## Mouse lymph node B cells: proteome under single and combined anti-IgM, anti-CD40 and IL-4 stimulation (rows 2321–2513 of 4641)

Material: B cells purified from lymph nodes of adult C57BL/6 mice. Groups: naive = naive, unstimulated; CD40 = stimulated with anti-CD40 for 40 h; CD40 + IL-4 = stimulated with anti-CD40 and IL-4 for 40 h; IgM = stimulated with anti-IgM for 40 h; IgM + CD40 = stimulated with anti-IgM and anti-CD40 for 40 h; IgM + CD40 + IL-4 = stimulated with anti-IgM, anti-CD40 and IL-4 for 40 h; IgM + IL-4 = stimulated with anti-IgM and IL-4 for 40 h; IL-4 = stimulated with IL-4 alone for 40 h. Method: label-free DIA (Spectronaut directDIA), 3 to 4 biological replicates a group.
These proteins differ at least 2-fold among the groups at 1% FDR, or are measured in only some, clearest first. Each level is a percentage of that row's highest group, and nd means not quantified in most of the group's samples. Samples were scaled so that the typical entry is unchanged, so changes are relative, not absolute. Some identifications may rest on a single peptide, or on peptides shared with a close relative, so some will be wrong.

symbol,protein,naive,CD40,CD40 + IL-4,IgM,IgM + CD40,IgM + CD40 + IL-4,IgM + IL-4,IL-4
P03976,Ig kappa chain V-II region 17S29.1,98,100,51,63,61,40,29,61
Nat10,RNA cytidine acetyltransferase,42,59,98,89,98,100,96,59
Tdp2,Tyrosyl-DNA phosphodiesterase 2,45,44,65,76,94,100,91,38
Gmeb1,Glucocorticoid modulatory element-binding protein 1,100,73,32,34,39,35,34,44
P01636,Ig kappa chain V-V region MOPC 149,69,63,68,36,29,29,31,100
Tmpo,"Lamina-associated polypeptide 2, isoforms beta/delta/epsilon/gamma",100,76,50,45,46,42,41,53
Katna1,Katanin p60 ATPase-containing subunit A1,23,43,96,55,90,91,100,73
Celf2,CUGBP Elav-like family member 2,100,68,50,51,48,41,45,64
H2bc7,Histone H2B type 1-F/J/L,93,100,44,53,46,36,33,49
Sos1,Son of sevenless homolog 1,28,42,100,54,43,56,82,86
Cox7b,"Cytochrome c oxidase subunit 7B, mitochondrial",4,100,58,29,53,22,11,nd
Igh-VJ558,Ig heavy chain V region 108A,100,83,25,41,nd,nd,13,96
Rcn1,Reticulocalbin-1,nd,57,98,24,32,83,100,89
Usp33,Ubiquitin carboxyl-terminal hydrolase 33,18,nd,82,84,100,89,93,56
Wnt10a,Protein Wnt-10a,nd,nd,nd,100,30,nd,12,nd
Tpi1,Triosephosphate isomerase,32,31,65,60,95,100,94,27
Ighv2-5,A0A075B5Immunoglobulin heavy variable 2-5,100,18,54,nd,nd,16,20,66
Gtf2i,General transcription factor II-I,48,54,90,86,87,96,100,71
Osgep,tRNA N6-adenosine threonylcarbamoyltransferase,100,59,40,56,49,42,40,47
Abhd16a,Phosphatidylserine lipase ABHD16A,100,47,46,11,nd,27,35,82
Dock6,Dedicator of cytokinesis protein 6,nd,100,56,54,43,33,36,59
Gnai2,Guanine nucleotide-binding protein G(i) subunit alpha-2,78,100,59,69,50,42,43,81
Cd48,CD48 antigen,42,100,93,71,65,46,44,70
Adcy7,Adenylate cyclase type 7,92,98,43,68,33,24,44,100
Ddx51,ATP-dependent RNA helicase DDX51,42,51,88,86,100,98,89,55
Znf507,Zinc finger protein 507,nd,nd,26,100,nd,56,51,5
Tmem192,Transmembrane protein 192,47,60,91,32,33,48,67,100
Cast,Calpastatin,100,93,49,54,42,46,50,95
Mrpl24,Large ribosomal subunit protein uL24m,37,48,88,75,89,100,95,67
Nt5c,"5'(3')-deoxyribonucleotidase, cytosolic type",100,84,39,43,36,38,39,65
Nme2,Nucleoside diphosphate kinase B,42,62,73,100,100,96,79,58
Gnpda2,Glucosamine-6-phosphate deaminase 2,100,83,40,58,45,40,38,61
Tgm2,Protein-glutamine gamma-glutamyltransferase 2,35,6,26,nd,nd,75,66,100
Usp11,Ubiquitin carboxyl-terminal hydrolase 11,100,54,15,44,43,27,14,11
Ahsa2,Activator of 90 kDa heat shock protein ATPase homolog 2,31,39,82,83,75,100,95,49
Rpl10,Large ribosomal subunit protein uL16,47,51,93,80,84,95,100,78
Ncf2,Neutrophil cytosol factor 2,99,100,64,67,54,42,48,79
Ciapin1,Anamorsin,40,67,99,94,96,100,93,81
Ap1g2,AP-1 complex subunit gamma-like 2,100,72,50,55,49,44,47,67
Pdia4,Protein disulfide-isomerase A4,51,59,97,55,49,62,67,100
Plod3,Multifunctional procollagen lysine hydroxylase and glycosyltransferase LH3,nd,5,74,37,52,100,67,nd
Mga,MAX gene-associated protein,65,25,74,42,66,75,100,48
Mrps30,Large ribosomal subunit protein mL65,39,57,84,78,98,100,88,55
Ctsa,Lysosomal protective protein,68,40,62,36,20,39,54,100
Senp3,Sentrin-specific protease 3,40,51,99,62,80,100,100,71
Cant1,Soluble calcium-activated nucleotidase 1,100,44,70,25,nd,20,23,73
Pnpla7,Patatin-like phospholipase domain-containing protein 7,100,50,56,22,28,31,39,65
Dda1,DET1- and DDB1-associated protein 1,8,23,100,68,71,87,65,71
Abce1,ATP-binding cassette sub-family E member 1,44,71,68,90,100,94,85,56
Anp32b,Acidic leucine-rich nuclear phosphoprotein 32 family member B,100,70,40,71,70,56,47,39
Telo2,Telomere length regulation protein TEL2 homolog,34,58,70,90,100,86,82,52
Trap1,"Heat shock protein 75 kDa, mitochondrial",38,52,48,76,100,69,55,37
Cwf19l1,CWF19-like protein 1,100,74,46,55,52,49,44,52
Eif4a2,Eukaryotic initiation factor 4A-II,44,55,64,89,100,85,72,52
Gpatch11,G patch domain-containing protein 11,100,73,37,54,51,39,34,55
Acot13,Acyl-coenzyme A thioesterase 13,100,90,43,70,61,52,41,55
Gmeb2,Glucocorticoid modulatory element-binding protein 2,100,66,40,41,35,42,47,62
Kdm4b,Lysine-specific demethylase 4B,nd,18,89,43,82,93,100,30
Pip5k1c,Phosphatidylinositol 4-phosphate 5-kinase type-1 gamma,34,70,48,100,66,50,55,70
Pik3r4,Phosphoinositide 3-kinase regulatory subunit 4,100,82,53,56,52,47,47,78
Plpp1,Phospholipid phosphatase 1,nd,nd,100,13,94,94,62,nd
Myh9,Myosin-9,100,92,50,71,56,49,49,76
Rnf168,E3 ubiquitin-protein ligase RNF168,8,15,100,86,68,63,95,19
Bcor,BCL-6 corepressor,30,37,55,72,80,85,100,42
Nqo2,Ribosyldihydronicotinamide dehydrogenase [quinone],100,68,18,15,19,23,21,39
Sin3b,Paired amphipathic helix protein Sin3b,100,49,61,31,39,33,42,61
Pwp1,Periodic tryptophan protein 1 homolog,39,65,67,89,100,90,75,53
Donson,Protein downstream neighbor of Son,nd,nd,73,49,69,100,89,21
Kctd9,BTB/POZ domain-containing protein KCTD9,nd,nd,61,nd,57,68,100,10
Hsp90b1,Endoplasmin,40,66,96,95,91,100,93,88
Zfand1,AN1-type zinc finger protein 1,64,100,19,16,29,10,8,5
Afg2a,ATPase family gene 2 protein homolog A,44,68,77,98,98,100,96,80
Carm1,Histone-arginine methyltransferase CARM1,34,65,83,86,100,100,83,46
Znf652,Zinc finger protein 652,100,33,20,nd,nd,nd,nd,65
Acsm5,"Acyl-coenzyme A synthetase ACSM5, mitochondrial",96,89,36,100,82,53,38,36
Elp1,Elongator complex protein 1,46,68,80,96,100,98,95,67
Arrdc1,Arrestin domain-containing protein 1,34,98,70,87,76,68,74,100
Cct2,T-complex protein 1 subunit beta,40,59,71,86,100,94,79,53
Impdh1,Inosine-5'-monophosphate dehydrogenase 1,37,38,58,88,100,100,74,37
Myo1c,Unconventional myosin-Ic,100,92,42,70,54,43,43,78
Snx4,Sorting nexin-4,100,76,41,54,43,40,47,75
Echs1,"Enoyl-CoA hydratase, mitochondrial",100,80,44,65,55,48,43,68
Msh6,DNA mismatch repair protein Msh6,41,60,76,82,86,90,100,57
Gins4,DNA replication complex GINS protein SLD5,nd,22,72,77,79,99,100,28
Ccdc167,Coiled-coil domain-containing protein 167,25,56,65,100,95,72,73,49
Mocs3,Adenylyltransferase and sulfurtransferase MOCS3,44,68,81,26,45,62,77,100
Naa16,"N-alpha-acetyltransferase 16, NatA auxiliary subunit",32,63,60,99,100,83,69,50
Zfp14,Zinc finger protein 14,25,22,79,18,16,36,56,100
Man2a1,Alpha-mannosidase 2,100,65,62,68,59,40,42,65
Avl9,Late secretory pathway protein AVL9 homolog,75,66,69,35,32,43,53,100
Herc2,E3 ubiquitin-protein ligase HERC2,17,18,69,50,64,84,100,41
Tusc3,Dolichyl-diphosphooligosaccharide--protein glycosyltransferase subunit TUSC3,62,80,36,91,100,32,19,45
Map4k4,Mitogen-activated protein kinase kinase kinase kinase 4,100,51,37,32,63,21,20,30
Lonp2,"Lon protease homolog 2, peroxisomal",24,56,68,100,85,80,85,58
Septin6,Septin-6,83,100,46,85,78,52,47,67
Hip1r,Huntingtin-interacting protein 1-related protein,100,78,49,62,53,51,58,81
Fcsk,L-fucose kinase,100,20,17,14,12,12,16,16
Foxj2,Forkhead box protein J2,100,75,36,nd,29,22,25,47
Klhl11,Kelch-like protein 11,nd,51,32,80,100,79,76,18
Mrpl18,Large ribosomal subunit protein uL18m,39,68,74,95,100,91,81,54
Cyld,Ubiquitin carboxyl-terminal hydrolase CYLD,92,80,100,45,59,61,59,97
Slc7a6os,Probable RNA polymerase II nuclear localization protein SLC7A6OS,34,58,63,85,100,84,67,49
Eef1akmt1,EEF1A lysine methyltransferase 1,20,35,66,60,67,87,100,73
Fastkd5,"FAST kinase domain-containing protein 5, mitochondrial",18,52,52,81,100,91,86,35
Hcfc1,Host cell factor 1,100,80,58,51,46,49,52,80
Psap,Prosaposin,45,100,56,91,65,36,44,84
Naa40,N-alpha-acetyltransferase 40,36,54,93,86,91,96,100,63
Rela,Transcription factor p65,79,100,55,53,44,44,44,79
Tmem41b,Transmembrane protein 41B,24,71,75,73,80,100,95,52
Ywhaz,14-3-3 protein zeta/delta,82,100,48,68,58,51,49,76
Cnot4,CCR4-NOT transcription complex subunit 4,21,59,87,82,100,90,82,49
Smyd5,Protein-lysine N-trimethyltransferase SMYD5,37,47,68,89,87,100,94,64
Ostc,Oligosaccharyltransferase complex subunit OSTC,100,92,43,84,76,69,46,40
Eppk1,Epiplakin,nd,80,17,100,nd,39,24,26
Coro1b,Coronin-1B,100,84,45,65,49,43,47,83
Tyk2,Non-receptor tyrosine-protein kinase TYK2,42,70,100,51,38,33,71,88
Eif2b1,Translation initiation factor eIF2B subunit alpha,43,61,86,85,100,93,87,58
Tprg1l,Tumor protein p63-regulated gene 1-like protein,79,100,45,51,37,34,34,82
Dcakd,Dephospho-CoA kinase domain-containing protein,31,62,98,97,97,90,100,74
Rpf2,Ribosome production factor 2 homolog,39,61,100,79,95,97,92,60
Khnyn,Protein KHNYN,100,95,36,55,60,34,35,43
Tpt1,Translationally-controlled tumor protein,37,60,60,100,92,72,60,57
Sharpin,Sharpin,100,16,14,14,13,13,12,16
Bola3,BolA-like protein 3,22,80,45,100,79,100,86,77
Bysl,Bystin,44,57,78,87,100,100,87,51
Dusp15,Dual specificity protein phosphatase 15,100,47,44,20,21,20,31,37
Prxl2a,Peroxiredoxin-like 2A,57,62,33,100,74,66,67,44
Orai1,Calcium release-activated calcium channel protein 1,nd,32,65,68,47,79,100,77
Gstk1,Glutathione S-transferase kappa 1,84,100,39,66,44,34,45,72
Ptma,Prothymosin alpha,34,80,55,100,93,77,70,57
Glo1,Lactoylglutathione lyase,100,76,39,60,56,50,41,58
Irak2,Interleukin-1 receptor-associated kinase-like 2,100,67,25,65,29,14,33,73
Cct7,T-complex protein 1 subunit eta,42,61,77,94,100,99,85,60
Mrps17,Small ribosomal subunit protein uS17m,43,55,66,87,100,93,79,37
Slf1,SMC5-SMC6 complex localization factor protein 1,nd,nd,49,10,100,40,81,10
Pdk2,"[Pyruvate dehydrogenase (acetyl-transferring)] kinase isozyme 2, mitochondrial",23,25,54,60,58,81,100,55
Tcp1,T-complex protein 1 subunit alpha,42,55,68,86,100,93,81,52
Get4,Golgi to ER traffic protein 4 homolog,39,64,69,100,97,100,88,61
Eif2s3x,"Eukaryotic translation initiation factor 2 subunit 3, X-linked",41,64,78,79,91,100,86,61
Pibf1,E9Q6Progesterone immunomodulatory binding factor 1,100,54,33,20,20,23,34,52
Bcl3,B-cell lymphoma 3 protein homolog,83,58,100,nd,33,28,27,81
Nin,Ninein,100,20,15,17,10,18,24,44
Eya3,Protein phosphatase EYA3,36,77,76,91,100,89,81,67
Bacc1,BPTF-associated chromatin complex component 1,100,81,40,63,63,49,40,60
Hmgn1,Non-histone chromosomal protein HMG-14,100,66,26,31,33,22,21,27
Enoph1,Enolase-phosphatase E1,41,65,49,83,100,70,50,39
Sugt1,Protein SGT1 homolog,42,67,74,82,87,100,87,64
Anxa4,Annexin A4,68,100,42,85,91,45,37,33
Pus7,Pseudouridylate synthase 7 homolog,34,58,57,89,100,80,64,49
Dpagt1,UDP-N-acetylglucosamine--dolichyl-phosphate N-acetylglucosaminephosphotransferase,41,47,100,7,6,45,95,59
Nfu1,"NFU1 iron-sulfur cluster scaffold homolog, mitochondrial",29,57,60,79,87,100,93,36
Med22,Mediator of RNA polymerase II transcription subunit 22,32,nd,92,70,86,100,97,95
Mcmbp,Mini-chromosome maintenance complex-binding protein,44,49,74,87,100,80,69,46
Ube2k,Ubiquitin-conjugating enzyme E2 K,40,81,77,94,96,100,94,78
Mrpl50,Large ribosomal subunit protein mL50,27,84,73,87,100,84,77,47
Fxyd5,FXYD domain-containing ion transport regulator 5,69,22,92,7,4,62,100,25
Acot9,"Acyl-coenzyme A thioesterase 9, mitochondrial",100,83,43,57,51,49,49,63
Zmym3,Zinc finger MYM-type protein 3,57,67,100,41,31,60,96,97
Cdkal1,Threonylcarbamoyladenosine tRNA methylthiotransferase,28,35,92,49,55,86,100,71
Sdr39u1,Epimerase family protein SDR39U1,100,51,47,46,46,39,35,60
Cpt2,"Carnitine O-palmitoyltransferase 2, mitochondrial",100,61,53,39,40,42,45,60
Tnfrsf10b,Tumor necrosis factor receptor superfamily member 10B,nd,nd,10,nd,nd,100,69,nd
Asrgl1,Isoaspartyl peptidase/L-asparaginase,100,76,52,38,32,30,39,68
Vwa3a,von Willebrand factor A domain-containing protein 3A,nd,60,30,85,100,90,nd,22
Rps20,Small ribosomal subunit protein uS10,39,62,88,85,94,100,97,77
Grk6,G protein-coupled receptor kinase 6,100,82,38,43,41,31,34,76
Erlin1,Erlin-1,100,92,58,68,68,25,22,41
Pgam5,"Serine/threonine-protein phosphatase PGAM5, mitochondrial",41,59,100,73,81,96,88,73
Sh3bgrl,Adapter Sh3bgrl,53,85,32,100,84,62,54,39
Snap29,Synaptosomal-associated protein 29,79,96,65,57,47,44,48,100
Atp5if1,"ATPase inhibitor, mitochondrial",100,23,53,37,29,55,75,60
Kif22,Kinesin-like protein KIF22,nd,16,72,85,87,90,100,21
Aamp,J3Angio-associated migratory protein,36,78,78,100,96,94,79,74
Arnt,Aryl hydrocarbon receptor nuclear translocator,42,31,74,56,96,100,97,48
Rassf4,Ras association domain-containing protein 4,91,100,59,87,67,40,46,76
Arfgef2,Brefeldin A-inhibited guanine nucleotide-exchange protein 2,89,77,74,50,45,63,67,100
Borcs5,BLOC-1-related complex subunit 5,100,73,52,41,44,40,37,71
Psmg1,Proteasome assembly chaperone 1,39,49,72,89,100,100,86,52
Tmtc4,Protein O-mannosyl-transferase TMTC4,nd,nd,19,nd,20,50,100,nd
Eif3e,Eukaryotic translation initiation factor 3 subunit E,45,59,82,92,95,100,93,68
Maco1,Macoilin,15,31,100,32,48,62,95,60
Bltp2,Bridge-like lipid transfer protein family member 2,100,57,83,16,25,48,70,89
Sacs,Sacsin,18,16,44,37,41,100,99,35
Eef2kmt,Protein-lysine N-methyltransferase EEF2KMT,52,20,56,83,100,77,76,47
Eci2,Enoyl-CoA delta isomerase 2,100,95,60,82,77,57,41,63
Tep1,Telomerase protein component 1,nd,14,79,52,67,88,97,100
Pdlim1,PDZ and LIM domain protein 1,37,43,61,44,48,51,58,100
Pus10,tRNA pseudouridine synthase Pus10,26,46,46,100,97,58,52,32
Rab1b,Ras-related protein Rab-1B,100,64,46,49,41,38,38,65
Mtdh,Protein LYRIC,41,58,89,62,64,91,100,72
Ccs,Copper chaperone for superoxide dismutase,26,57,85,61,79,100,88,40
Cfap298,Cilia- and flagella-associated protein 298,23,27,65,55,70,90,100,61
Kbtbd2,Kelch repeat and BTB domain-containing protein 2,38,14,63,26,22,67,73,100